Phosphorylation sites across 30 human cell lines, starved and briefly serum-stimulated (1 to 141 of 47564)

Thirty human cell lines were compared by phosphoproteomics after phosphopeptide enrichment. They include carcinoma, leukaemia, lymphoma, neuroblastoma, glioma, sarcoma and epithelial lines, plus primary-like cells (foreskin fibroblasts, umbilical vein endothelial cells, cardiac myocytes) and induced pluripotent stem cells. Most lines were serum-starved for 4 h and then either left unstimulated or given 10% fetal bovine serum for 10 min, a brief pulse that mainly triggers growth-factor kinase cascades such as MAPK and PI3K–AKT. Protocols were adapted for some lines: the stem cells were starved of and then given back their E8 growth-factor supplements, three of the myeloid leukaemia lines (MOLM-13, MV-4-11, OCI-M1) were starved for 2 h in medium containing 0.01% BSA, and SU-DHL-4 lymphoma cells were not starved before extra serum was added.

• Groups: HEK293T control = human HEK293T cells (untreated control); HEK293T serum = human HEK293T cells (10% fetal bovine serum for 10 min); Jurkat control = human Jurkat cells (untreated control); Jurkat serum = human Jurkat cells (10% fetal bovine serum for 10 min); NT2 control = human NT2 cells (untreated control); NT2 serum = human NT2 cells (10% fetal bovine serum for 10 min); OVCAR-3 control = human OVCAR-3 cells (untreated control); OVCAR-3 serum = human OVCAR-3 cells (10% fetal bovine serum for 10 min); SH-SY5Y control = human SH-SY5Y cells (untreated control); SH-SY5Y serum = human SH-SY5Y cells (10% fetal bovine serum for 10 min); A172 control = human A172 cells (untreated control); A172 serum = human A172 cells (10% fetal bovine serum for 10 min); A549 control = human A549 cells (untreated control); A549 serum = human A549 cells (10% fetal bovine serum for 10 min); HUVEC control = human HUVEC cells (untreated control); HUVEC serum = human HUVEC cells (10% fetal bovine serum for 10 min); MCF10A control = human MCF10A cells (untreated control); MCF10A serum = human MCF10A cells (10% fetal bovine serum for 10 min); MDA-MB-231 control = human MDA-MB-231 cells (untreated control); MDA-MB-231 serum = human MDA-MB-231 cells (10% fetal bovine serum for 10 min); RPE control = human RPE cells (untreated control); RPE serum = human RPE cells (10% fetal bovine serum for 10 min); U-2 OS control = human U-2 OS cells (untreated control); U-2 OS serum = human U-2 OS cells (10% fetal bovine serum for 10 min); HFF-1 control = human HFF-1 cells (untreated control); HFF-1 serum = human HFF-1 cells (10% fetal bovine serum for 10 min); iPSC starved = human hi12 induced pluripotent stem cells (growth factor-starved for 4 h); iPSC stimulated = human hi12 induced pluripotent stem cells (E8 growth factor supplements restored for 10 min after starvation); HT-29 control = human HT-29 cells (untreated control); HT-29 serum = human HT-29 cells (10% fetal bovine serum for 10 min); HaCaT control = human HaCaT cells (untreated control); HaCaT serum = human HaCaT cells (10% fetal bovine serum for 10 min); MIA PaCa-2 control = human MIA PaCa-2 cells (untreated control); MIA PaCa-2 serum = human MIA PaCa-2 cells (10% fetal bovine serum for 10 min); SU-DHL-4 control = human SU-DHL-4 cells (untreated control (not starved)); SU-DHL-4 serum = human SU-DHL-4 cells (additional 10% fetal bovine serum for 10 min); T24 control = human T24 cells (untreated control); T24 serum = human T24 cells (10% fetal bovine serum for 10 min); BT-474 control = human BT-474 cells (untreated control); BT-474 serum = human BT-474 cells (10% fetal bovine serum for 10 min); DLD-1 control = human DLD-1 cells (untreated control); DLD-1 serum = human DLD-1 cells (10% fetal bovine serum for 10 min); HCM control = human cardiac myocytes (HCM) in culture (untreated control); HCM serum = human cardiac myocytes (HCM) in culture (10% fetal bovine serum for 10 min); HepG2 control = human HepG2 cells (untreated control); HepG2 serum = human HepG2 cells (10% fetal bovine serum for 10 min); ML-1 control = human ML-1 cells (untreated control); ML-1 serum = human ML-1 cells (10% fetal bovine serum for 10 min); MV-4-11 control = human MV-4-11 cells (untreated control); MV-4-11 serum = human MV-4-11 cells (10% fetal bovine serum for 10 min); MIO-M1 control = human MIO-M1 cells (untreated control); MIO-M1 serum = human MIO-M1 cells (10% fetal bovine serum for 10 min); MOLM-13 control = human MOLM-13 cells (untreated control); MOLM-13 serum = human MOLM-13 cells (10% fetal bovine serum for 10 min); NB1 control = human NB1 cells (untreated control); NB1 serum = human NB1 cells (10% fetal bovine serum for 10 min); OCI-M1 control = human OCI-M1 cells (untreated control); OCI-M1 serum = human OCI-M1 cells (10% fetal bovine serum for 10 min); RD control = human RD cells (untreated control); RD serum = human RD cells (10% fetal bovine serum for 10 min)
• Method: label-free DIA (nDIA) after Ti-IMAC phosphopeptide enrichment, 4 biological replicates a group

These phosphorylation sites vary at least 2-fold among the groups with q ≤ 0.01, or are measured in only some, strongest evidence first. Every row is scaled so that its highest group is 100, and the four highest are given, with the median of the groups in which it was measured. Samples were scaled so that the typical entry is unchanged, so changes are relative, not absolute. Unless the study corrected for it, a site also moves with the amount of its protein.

| gene | site | accession | protein | levels |
| --- | --- | --- | --- | --- |
| VIM | S430 | P08670 | Vimentin | HFF-1 control (100), HFF-1 serum (66), HUVEC serum (27), RPE control (26), median of 52 (2) |
| CAV1 | Y14 | Q03135 | Caveolin-1 | MIO-M1 control (100), MIO-M1 serum (74), HFF-1 control (67), HFF-1 serum (64), median of 30 (16) |
| PRKD1 | S742 | Q15139 | Serine/threonine-protein kinase D1 | HFF-1 serum (100), HCM serum (58), RPE serum (35), MIO-M1 serum (32), median of 58 (4) |
| TCEA3 | S115 | O75764 | Transcription elongation factor A protein 3 | HepG2 serum (100), HepG2 control (79), RD control (41), RD serum (39), median of 28 (3) |
| TNS1 | S1418 | Q9HBL0 | Tensin-1 | HFF-1 control (100), HCM control (89), HFF-1 serum (69), HCM serum (64), median of 54 (6) |
| MGRN1 | S515 | O60291 | E3 ubiquitin-protein ligase MGRN1 | HFF-1 control (100), BT-474 control (71), HaCaT control (68), HCM control (59), median of 58 (7) |
| CD44 | S706 | P16070 | CD44 antigen | HFF-1 control (100), MIA PaCa-2 control (63), RPE control (55), HFF-1 serum (54), median of 56 (8) |
| MARCKSL1 | S22 | P49006 | MARCKS-related protein | SH-SY5Y control (100), NT2 control (79), HEK293T control (51), OVCAR-3 control (31), median of 60 (1) |
| SENP1 | S117 | Q9P0U3 | Sentrin-specific protease 1 | MCF10A control (100), MCF10A serum (92), HaCaT control (2), HaCaT serum (1), median of 40 (<1) |
| FLNA | S1946 | P21333 | Filamin-A | MV-4-11 serum (100), MV-4-11 control (55), MOLM-13 control (34), MOLM-13 serum (28), median of 40 (2) |
| PDLIM7 | T251 | Q9NR12 | PDZ and LIM domain protein 7 | HFF-1 serum (100), HFF-1 control (37), RPE serum (34), HUVEC serum (32), median of 60 (1) |
| MAP1A | S2449 | P78559 | Microtubule-associated protein 1A | HFF-1 serum (100), HFF-1 control (79), HCM serum (54), HCM control (50), median of 50 (2) |
| FLNC | S2233 | Q14315 | Filamin-C | HFF-1 serum (100), HCM serum (48), MIO-M1 serum (41), RPE serum (35), median of 52 (5) |
| MAP1B | S1501 | P46821 | Microtubule-associated protein 1B | HFF-1 control (100), HUVEC control (90), HFF-1 serum (84), HUVEC serum (84), median of 56 (19) |
| MAP1A | S1749 | P78559 | Microtubule-associated protein 1A | HFF-1 serum (100), HCM serum (69), ML-1 serum (52), A172 serum (44), median of 32 (11) |
| HUWE1 | S1395 | Q7Z6Z7 | E3 ubiquitin-protein ligase HUWE1 | HaCaT control (100), HaCaT serum (91), OVCAR-3 control (86), SU-DHL-4 control (63), median of 40 (<1) |
| ITGB5 | S770 | P18084 | Integrin beta-5 | RPE control (100), HCM control (43), HUVEC control (32), HUVEC serum (31), median of 42 (2) |
| AHNAK | S511 | Q09666 | Neuroblast differentiation-associated protein AHNAK | HFF-1 serum (100), HCM serum (31), HFF-1 control (28), A172 serum (26), median of 60 (8) |
| H1-2 | S2 | P16403 | Histone H1.2 | SU-DHL-4 control (100), SU-DHL-4 serum (56), HepG2 control (38), HepG2 serum (34), median of 60 (8) |
| MYLK | S305 | Q15746 | Myosin light chain kinase, smooth muscle | HFF-1 control (100), HFF-1 serum (82), RPE control (48), RPE serum (43), median of 46 (2) |
| ERRFI1 | S461 | Q9UJM3 | ERBB receptor feedback inhibitor 1 | MIA PaCa-2 serum (100), MIA PaCa-2 control (67), DLD-1 serum (33), T24 serum (26), median of 46 (2) |
| H1-5 | S18 | P16401 | Histone H1.5 | NT2 control (100), MV-4-11 control (87), MV-4-11 serum (84), BT-474 control (59), median of 56 (21) |
| AHNAK | S2387 | Q09666 | Neuroblast differentiation-associated protein AHNAK | HFF-1 control (100), HFF-1 serum (52), HaCaT control (43), MIO-M1 serum (38), median of 52 (9) |
| H1-5 | S2 | P16401 | Histone H1.5 | SU-DHL-4 serum (100), SU-DHL-4 control (60), SH-SY5Y control (36), SH-SY5Y serum (34), median of 52 (7) |
| PLEC | S125 | Q15149 | Plectin | HCM serum (100), HCM control (94), A549 control (64), A549 serum (61), median of 50 (11) |
| HSPB6 | S16 | O14558 | Heat shock protein beta-6 | HCM control (100), HCM serum (77), MIO-M1 serum (61), HFF-1 control (46), median of 16 (3) |
| MYH10 | S1956 | P35580 | Myosin-10 | iPSC stimulated (100), HUVEC serum (49), iPSC starved (46), U-2 OS serum (43), median of 56 (10) |
| PLEC | T4030 | Q15149 | Plectin | HCM serum (100), HCM control (97), HFF-1 serum (79), HFF-1 control (62), median of 60 (10) |
| SLC16A3 | S436 | O15427 | Monocarboxylate transporter 4 | MCF10A control (100), RPE control (82), MCF10A serum (74), HepG2 control (74), median of 56 (10) |
| GAS2L1 | S657 | Q99501 | GAS2-like protein 1 | MDA-MB-231 serum (100), MDA-MB-231 control (37), MIO-M1 serum (35), MCF10A control (31), median of 58 (4) |
| EPPK1 | S4850 | P58107 | Epiplakin | MCF10A serum (100), HaCaT serum (79), HT-29 serum (67), HT-29 control (64), median of 50 (<1) |
| QKI | S188 | Q96PU8 | KH domain-containing RNA-binding protein QKI | SU-DHL-4 serum (100), SU-DHL-4 control (95), MOLM-13 serum (50), MOLM-13 control (40), median of 34 (7) |
| FAM83H | S1003 | Q6ZRV2 | Protein FAM83H | HaCaT serum (100), MCF10A control (90), MCF10A serum (82), HaCaT control (76), median of 48 (7) |
| ARHGEF11 | S1295 | O15085 | Rho guanine nucleotide exchange factor 11 | HFF-1 control (100), NB1 serum (98), HFF-1 serum (90), NB1 control (86), median of 58 (39) |
| MISP | S575 | Q8IVT2 | Mitotic interactor and substrate of PLK1 | A549 serum (100), A549 control (97), DLD-1 serum (49), OVCAR-3 serum (23), median of 30 (5) |
| MARCKS | S118 | P29966 | Myristoylated alanine-rich C-kinase substrate | RPE serum (100), HFF-1 serum (56), HUVEC serum (38), HCM serum (30), median of 48 (6) |
| GPRIN1 | S799 | Q7Z2K8 | G protein-regulated inducer of neurite outgrowth 1 | NB1 serum (100), NB1 control (44), HCM serum (41), MIA PaCa-2 control (22), median of 50 (2) |
| TNS1 | S1281 | Q9HBL0 | Tensin-1 | HFF-1 control (100), HFF-1 serum (67), RPE control (57), HCM control (57), median of 56 (4) |
| PDLIM4 | S112 | P50479 | PDZ and LIM domain protein 4 | HFF-1 control (100), HFF-1 serum (89), HUVEC control (73), HUVEC serum (71), median of 44 (10) |
| EPS8L2 | S480 | Q9H6S3 | Epidermal growth factor receptor kinase substrate 8-like protein 2 | HFF-1 serum (100), MCF10A control (98), T24 control (91), HT-29 serum (86), median of 42 (28) |
| LAD1 | S64 | O00515 | Ladinin-1 | MCF10A serum (100), MCF10A control (72), HaCaT serum (64), HT-29 serum (31), median of 20 (7) |
| TNS1 | S1373 | Q9HBL0 | Tensin-1 | HFF-1 control (100), HFF-1 serum (62), RPE control (59), HCM control (55), median of 50 (6) |
| SYNPO | S754 | Q8N3V7 | Synaptopodin | ML-1 control (100), HUVEC control (98), ML-1 serum (78), RPE control (68), median of 44 (4) |
| MAP1A | S1172 | P78559 | Microtubule-associated protein 1A | HFF-1 serum (100), HFF-1 control (77), A172 control (46), ML-1 control (38), median of 58 (2) |
| LIMA1 | S741 | Q9UHB6 | LIM domain and actin-binding protein 1 | HT-29 serum (100), HaCaT serum (99), HT-29 control (71), T24 serum (52), median of 58 (6) |
| MAP1B | S1793 | P46821 | Microtubule-associated protein 1B | HFF-1 control (100), MIO-M1 control (78), A172 control (77), A172 serum (77), median of 50 (18) |
| ITGB1 | T777 | P05556 | Integrin beta-1 | HUVEC serum (100), HUVEC control (87), RPE control (48), RPE serum (40), median of 44 (2) |
| CD47 | S316 | Q08722 | Leukocyte surface antigen CD47 | OVCAR-3 control (100), OVCAR-3 serum (41), BT-474 control (23), HT-29 control (22), median of 32 (2) |
| GRAMD1B | S274 | Q3KR37 | Protein Aster-B | A549 control (100), NB1 control (91), A549 serum (90), NB1 serum (67), median of 46 (7) |
| AHNAK | T5824 | Q09666 | Neuroblast differentiation-associated protein AHNAK | HFF-1 control (100), HFF-1 serum (92), HCM control (53), A172 control (52), median of 60 (13) |
| PTPRC | S975 | P08575 | Receptor-type tyrosine-protein phosphatase C | SU-DHL-4 control (100), SU-DHL-4 serum (95), Jurkat control (25), Jurkat serum (24), median of 18 (2) |
| ARHGAP29 | S1019 | Q52LW3 | Rho GTPase-activating protein 29 | OVCAR-3 control (100), OVCAR-3 serum (94), HUVEC control (76), HUVEC serum (73), median of 44 (5) |
| KIF26B | T881 | Q2KJY2 | Kinesin-like protein KIF26B | NB1 control (100), NB1 serum (64), SH-SY5Y control (41), SH-SY5Y serum (37), median of 22 (3) |
| MAP1B | S2211 | P46821 | Microtubule-associated protein 1B | NB1 control (100), A172 control (88), MIO-M1 control (83), HUVEC control (80), median of 50 (19) |
| GGT7 | S72 | Q9UJ14 | Glutathione hydrolase 7 | HFF-1 serum (100), HCM serum (87), HCM control (55), ML-1 serum (42), median of 52 (6) |
| MAP1B | S614 | P46821 | Microtubule-associated protein 1B | T24 control (100), A549 control (96), MIO-M1 control (96), A172 control (90), median of 46 (24) |
| IGFBP3 | S201 | P17936 | Insulin-like growth factor-binding protein 3 | HFF-1 control (100), HFF-1 serum (79), HaCaT control (20), A549 control (15), median of 30 (2) |
| MAP1B | T1788 | P46821 | Microtubule-associated protein 1B | NB1 control (100), HFF-1 serum (89), MIO-M1 control (84), MIO-M1 serum (78), median of 48 (14) |
| MKI67 | S1815 | P46013 | Proliferation marker protein Ki-67 | HaCaT control (100), HaCaT serum (90), T24 control (84), MIA PaCa-2 control (74), median of 58 (38) |
| ERBB2 | T701 | P04626 | Receptor tyrosine-protein kinase erbB-2 | BT-474 serum (100), BT-474 control (31), iPSC stimulated (10), RPE serum (7), median of 48 (2) |
| RFTN1 | S220 | Q14699 | Raftlin | SU-DHL-4 control (100), SU-DHL-4 serum (96), T24 serum (12), T24 control (11), median of 44 (<1) |
| MARCKS | T150 | P29966 | Myristoylated alanine-rich C-kinase substrate | SH-SY5Y control (100), HaCaT control (61), T24 control (48), OVCAR-3 control (43), median of 54 (3) |
| MISP | S394 | Q8IVT2 | Mitotic interactor and substrate of PLK1 | A549 control (100), DLD-1 control (80), A172 control (51), DLD-1 serum (48), median of 32 (17) |
| PPP1R13L | S187 | Q8WUF5 | RelA-associated inhibitor | RPE serum (100), MCF10A serum (96), HUVEC serum (75), MDA-MB-231 control (65), median of 58 (2) |
| HNRNPD | S83 | Q14103 | Heterogeneous nuclear ribonucleoprotein D0 | SU-DHL-4 serum (100), SU-DHL-4 control (88), Jurkat control (61), OVCAR-3 control (31), median of 46 (<1) |
| ITGA5 | S127 | P08648 | Integrin alpha-5 | HUVEC serum (100), HUVEC control (66), RPE serum (29), HFF-1 serum (24), median of 28 (2) |
| PGM1 | S117 | P36871 | Phosphoglucomutase-1 | MCF10A control (100), HFF-1 serum (88), MCF10A serum (86), HFF-1 control (83), median of 60 (30) |
| EPPK1 | S3783 | P58107 | Epiplakin | MCF10A serum (100), HaCaT serum (79), HT-29 serum (67), HT-29 control (64), median of 50 (<1) |
| UBAP1 | S253 | Q9NZ09 | Ubiquitin-associated protein 1 | HFF-1 serum (100), OVCAR-3 control (70), U-2 OS serum (54), RPE serum (50), median of 58 (5) |
| PPP1R13L | S102 | Q8WUF5 | RelA-associated inhibitor | HaCaT control (100), HT-29 control (86), RPE control (76), HaCaT serum (71), median of 60 (7) |
| NES | S680 | P48681 | Nestin | RD serum (100), RD control (97), HUVEC serum (57), HUVEC control (54), median of 50 (5) |
| ITGB4 | S1547 | P16144 | Integrin beta-4 | MCF10A control (100), MCF10A serum (80), HaCaT control (34), HaCaT serum (32), median of 32 (<1) |
| AHNAK | S3544 | Q09666 | Neuroblast differentiation-associated protein AHNAK | RPE control (100), MIO-M1 serum (97), RPE serum (95), MIO-M1 control (73), median of 32 (<1) |
| NES | S768 | P48681 | Nestin | HFF-1 control (100), RD control (95), HUVEC control (91), RD serum (87), median of 50 (6) |
| PPP1R13L | S526 | Q8WUF5 | RelA-associated inhibitor | MCF10A control (100), MCF10A serum (70), RPE serum (52), HaCaT serum (49), median of 60 (3) |
| SYNPO | S525 | Q8N3V7 | Synaptopodin | HUVEC control (100), HFF-1 control (91), HUVEC serum (58), RPE control (48), median of 44 (3) |
| PTGES3 | S85 | Q15185 | Prostaglandin E synthase 3 | SU-DHL-4 control (100), SU-DHL-4 serum (74), MOLM-13 serum (31), MOLM-13 control (28), median of 48 (<1) |
| MAP1A | S996 | P78559 | Microtubule-associated protein 1A | HFF-1 control (100), HFF-1 serum (96), HCM serum (56), HCM control (49), median of 48 (<1) |
| AHNAK | S3092 | Q09666 | Neuroblast differentiation-associated protein AHNAK | RPE control (100), MIO-M1 serum (97), RPE serum (95), MIO-M1 control (73), median of 32 (<1) |
| EPPK1 | S2718 | P58107 | Epiplakin | MCF10A serum (100), HaCaT serum (79), HT-29 serum (67), HT-29 control (64), median of 50 (<1) |
| ATAD2 | S327 | Q6PL18 | ATPase family AAA domain-containing protein 2 | HT-29 control (100), HT-29 serum (89), MOLM-13 control (79), MOLM-13 serum (77), median of 60 (24) |
| SRRM1 | S797 | Q8IYB3 | Serine/arginine repetitive matrix protein 1 | SU-DHL-4 control (100), SU-DHL-4 serum (85), HepG2 serum (39), HepG2 control (33), median of 38 (<1) |
| JUP | S182 | P14923 | Junction plakoglobin | RPE control (100), HUVEC control (86), RPE serum (80), HUVEC serum (78), median of 50 (14) |
| AHNAK | S3746 | Q09666 | Neuroblast differentiation-associated protein AHNAK | RPE control (100), MIO-M1 serum (97), RPE serum (95), MIO-M1 control (73), median of 32 (<1) |
| MASTL | T519 | Q96GX5 | Serine/threonine-protein kinase greatwall | NB1 control (100), NT2 control (95), SH-SY5Y control (88), NB1 serum (78), median of 54 (25) |
| TNS1 | S746 | Q9HBL0 | Tensin-1 | HFF-1 serum (100), HCM serum (77), HCM control (61), HFF-1 control (54), median of 32 (1) |
| AHNAK | S2708 | Q09666 | Neuroblast differentiation-associated protein AHNAK | RPE control (100), MIO-M1 serum (97), RPE serum (95), MIO-M1 control (73), median of 32 (<1) |
| PIK3AP1 | S759 | Q6ZUJ8 | Phosphoinositide 3-kinase adapter protein 1 | SU-DHL-4 control (100), SU-DHL-4 serum (94), MV-4-11 control (84), MV-4-11 serum (80), median of 26 (4) |
| AHNAK | S5110 | Q09666 | Neuroblast differentiation-associated protein AHNAK | HFF-1 serum (100), HCM serum (36), RPE serum (35), A172 serum (32), median of 60 (9) |
| CAMSAP3 | S1074 | Q9P1Y5 | Calmodulin-regulated spectrin-associated protein 3 | HepG2 control (100), HepG2 serum (96), HT-29 serum (90), HT-29 control (90), median of 48 (22) |
| AHNAK | S5841 | Q09666 | Neuroblast differentiation-associated protein AHNAK | T24 serum (100), HaCaT control (96), MIA PaCa-2 control (71), HaCaT serum (64), median of 58 (<1) |
| DBN1 | S337 | Q16643 | Drebrin | HFF-1 control (100), A172 control (77), SH-SY5Y control (60), HFF-1 serum (60), median of 60 (17) |
| KIAA1549 | S1395 | Q9HCM3 | UPF0606 protein KIAA1549 | NB1 control (100), NB1 serum (95), SH-SY5Y control (81), SH-SY5Y serum (65), median of 36 (3) |
| AHNAK2 | S2336 | Q8IVF2 | Protein AHNAK2 | HaCaT control (100), A172 control (99), HFF-1 control (93), MIA PaCa-2 control (84), median of 40 (5) |
| HSPB1 | S82 | P04792 | Heat shock protein beta-1 | HUVEC serum (100), HFF-1 serum (76), MIO-M1 serum (68), U-2 OS serum (63), median of 60 (12) |
| PRR15 | S49 | Q8IV56 | Proline-rich protein 15 | HUVEC control (100), HUVEC serum (95), HT-29 serum (88), HT-29 control (85), median of 32 (4) |
| LSR | S493 | Q86X29 | Lipolysis-stimulated lipoprotein receptor | HT-29 serum (100), HT-29 control (96), MCF10A control (75), HepG2 control (62), median of 46 (9) |
| DOCK10 | S1292 | Q96BY6 | Dedicator of cytokinesis protein 10 | HFF-1 serum (100), RD serum (99), MV-4-11 serum (83), RD control (75), median of 40 (26) |
| EPHA2 | S897 | P29317 | Ephrin type-A receptor 2 | T24 serum (100), MDA-MB-231 control (99), MDA-MB-231 serum (84), RPE serum (74), median of 40 (8) |
| CCDC61 | T285 | Q9Y6R9 | Centrosomal protein CCDC61 | MV-4-11 serum (100), MOLM-13 control (99), MV-4-11 control (97), MOLM-13 serum (91), median of 58 (18) |
| PALLD | S763 | Q8WX93 | Palladin | HFF-1 serum (100), HCM serum (19), RPE serum (13), HFF-1 control (11), median of 32 (2) |
| FGD1 | S82 | P98174 | FYVE, RhoGEF and PH domain-containing protein 1 | MIO-M1 control (100), HCM control (99), HCM serum (93), ML-1 serum (74), median of 48 (16) |
| MAP7 | S335 | Q14244 | Ensconsin | HT-29 control (100), HT-29 serum (89), BT-474 control (35), DLD-1 control (26), median of 32 (5) |
| EXPH5 | S393 | Q8NEV8 | Exophilin-5 | HaCaT control (100), HaCaT serum (54), BT-474 serum (41), DLD-1 control (37), median of 20 (9) |
| PTBP1 | S459 | P26599 | Polypyrimidine tract-binding protein 1 | SU-DHL-4 control (100), SU-DHL-4 serum (86), Jurkat serum (59), Jurkat control (53), median of 56 (7) |
| EPB41L3 | S460 | Q9Y2J2 | Band 4.1-like protein 3 | HUVEC control (100), HUVEC serum (76), HFF-1 control (46), ML-1 control (31), median of 32 (10) |
| MAP1B | S1653 | P46821 | Microtubule-associated protein 1B | A172 serum (100), A172 control (73), iPSC stimulated (73), A549 serum (52), median of 46 (14) |
| ARHGEF16 | S174 | Q5VV41 | Rho guanine nucleotide exchange factor 16 | HT-29 control (100), HT-29 serum (89), OVCAR-3 control (65), OVCAR-3 serum (62), median of 44 (4) |
| CTNNB1 | S675 | P35222 | Catenin beta-1 | HUVEC control (100), HepG2 serum (96), MCF10A control (93), HepG2 control (87), median of 60 (28) |
| SDF4 | T193 | Q9BRK5 | 45 kDa calcium-binding protein | HCM serum (100), HFF-1 serum (85), HFF-1 control (78), HCM control (77), median of 34 (1) |
| PLCH1 | S1012 | Q4KWH8 | 1-phosphatidylinositol 4,5-bisphosphate phosphodiesterase eta-1 | NT2 control (100), NT2 serum (92), A549 control (76), A549 serum (70), median of 34 (9) |
| BRD7 | S279 | Q9NPI1 | Bromodomain-containing protein 7 | SU-DHL-4 serum (100), SU-DHL-4 control (65), Jurkat control (49), HaCaT control (29), median of 44 (<1) |
| ADGRL1 | T1156 | O94910 | Adhesion G protein-coupled receptor L1 | HCM control (100), HCM serum (98), SH-SY5Y control (49), ML-1 control (43), median of 36 (6) |
| NECAP2 | S181 | Q9NVZ3 | Adaptin ear-binding coat-associated protein 2 | HUVEC control (100), HUVEC serum (97), HFF-1 serum (71), ML-1 serum (68), median of 56 (10) |
| TP53I11 | S14 | O14683 | Tumor protein p53-inducible protein 11 | HCM control (100), HCM serum (80), HaCaT control (76), MIO-M1 control (64), median of 52 (13) |
| HSP90AB1 | S452 | P08238 | Heat shock protein HSP 90-beta | MOLM-13 serum (100), MOLM-13 control (93), ML-1 control (29), ML-1 serum (22), median of 50 (3) |
| RALGAPA1 | S721 | Q6GYQ0 | Ral GTPase-activating protein subunit alpha-1 | HepG2 control (100), HepG2 serum (86), HCM serum (56), HCM control (46), median of 54 (9) |
| IFI16 | S153 | Q16666 | Gamma-interferon-inducible protein 16 | MCF10A control (100), MCF10A serum (80), HUVEC control (70), HUVEC serum (62), median of 52 (17) |
| KIF26A | S1262 | Q9ULI4 | Kinesin-like protein KIF26A | NB1 control (100), NB1 serum (95), SH-SY5Y control (41), SH-SY5Y serum (37), median of 20 (4) |
| SNTB1 | S219 | Q13884 | Beta-1-syntrophin | HepG2 control (100), HepG2 serum (98), HFF-1 control (66), HFF-1 serum (56), median of 54 (6) |
| DSP | S1127 | P15924 | Desmoplakin | MCF10A control (100), MCF10A serum (77), HaCaT control (64), HaCaT serum (55), median of 32 (2) |
| AHNAK2 | S2996 | Q8IVF2 | Protein AHNAK2 | HCM control (100), HaCaT control (95), HFF-1 control (76), HCM serum (64), median of 32 (7) |
| MAP1B | S2209 | P46821 | Microtubule-associated protein 1B | NB1 control (100), A172 control (88), MIO-M1 control (83), HUVEC control (80), median of 50 (19) |
| MAP2 | S285 | P11137 | Microtubule-associated protein 2 | NB1 serum (100), NB1 control (90), SH-SY5Y serum (54), ML-1 serum (39), median of 52 (3) |
| VIM | S39 | P08670 | Vimentin | HFF-1 serum (100), HCM serum (93), HCM control (84), MIO-M1 serum (51), median of 52 (3) |
| BRSK1 | S384 | Q8TDC3 | Serine/threonine-protein kinase BRSK1 | HCM serum (100), HCM control (97), SH-SY5Y serum (7), SH-SY5Y control (7), median of 30 (<1) |
| UAP1 | S404 | Q16222 | UDP-N-acetylhexosamine pyrophosphorylase | MIA PaCa-2 serum (100), MIA PaCa-2 control (84), A172 serum (41), A172 control (35), median of 26 (3) |
| MAP1A | S2235 | P78559 | Microtubule-associated protein 1A | HFF-1 control (100), HFF-1 serum (97), A172 control (72), A172 serum (51), median of 46 (6) |
| MAP1A | S605 | P78559 | Microtubule-associated protein 1A | HFF-1 control (100), HFF-1 serum (46), HCM control (45), A172 control (42), median of 48 (2) |
| ZC3H12C | S517 | Q9C0D7 | Probable ribonuclease ZC3H12C | MCF10A control (100), MCF10A serum (73), HUVEC serum (37), HUVEC control (37), median of 50 (5) |
| LPCAT2 | S34 | Q7L5N7 | Lysophosphatidylcholine acyltransferase 2 | RPE serum (100), RPE control (84), ML-1 control (64), HaCaT control (56), median of 48 (4) |
| C11orf52 | T30 | Q96A22 | Uncharacterized protein C11orf52 | BT-474 control (100), BT-474 serum (24), HaCaT control (16), HepG2 serum (13), median of 16 (2) |
| CAVIN3 | S62 | Q969G5 | Caveolae-associated protein 3 | HFF-1 control (100), HFF-1 serum (85), HCM control (17), HCM serum (16), median of 20 (5) |
| AHNAK | S3874 | Q09666 | Neuroblast differentiation-associated protein AHNAK | RPE control (100), MIO-M1 serum (97), RPE serum (95), MIO-M1 control (73), median of 32 (<1) |
| KANK2 | S540 | Q63ZY3 | KN motif and ankyrin repeat domain-containing protein 2 | HFF-1 serum (100), HCM serum (92), RPE serum (58), MIO-M1 serum (43), median of 60 (4) |
| C11orf96 | S93 | Q7Z7L8 | Uncharacterized protein C11orf96 | SH-SY5Y control (100), SH-SY5Y serum (97), NB1 serum (35), NB1 control (31), median of 30 (2) |
| SVIL | S467 | O95425 | Supervillin | HCM serum (100), HCM control (89), RPE control (44), HFF-1 control (41), median of 30 (4) |
| PPP1R14A | S26 | Q96A00 | Protein phosphatase 1 regulatory subunit 14A | A549 control (100), OVCAR-3 control (74), A549 serum (60), HEK293T control (46), median of 28 (10) |
| SNX5 | S193 | Q9Y5X3 | Sorting nexin-5 | HT-29 control (100), HCM control (88), HCM serum (88), HT-29 serum (63), median of 58 (3) |
| PLEKHO1 | S271 | Q53GL0 | Pleckstrin homology domain-containing family O member 1 | NB1 control (100), RD control (64), RD serum (28), NB1 serum (23), median of 38 (2) |
| EPPK1 | S4317 | P58107 | Epiplakin | MCF10A serum (100), HaCaT serum (79), HT-29 serum (67), HT-29 control (64), median of 50 (<1) |

Sites on cytoskeletal and adhesion proteins typical of mesenchymal cells peak in HFF-1 fibroblasts, including vimentin, tensin-1, filamin-C, AHNAK, CD44 and smooth-muscle myosin light chain kinase. HSPB6 S16, a cyclic-nucleotide-dependent kinase site in a small heat-shock protein abundant in muscle, peaks in cardiac myocytes, and MARCKSL1 peaks in neuroblastoma SH-SY5Y cells. The lines were grown in different media, so differences between lines reflect culture conditions as well as cell identity. The four replicates per group are separate dishes of a single line, not independent individuals.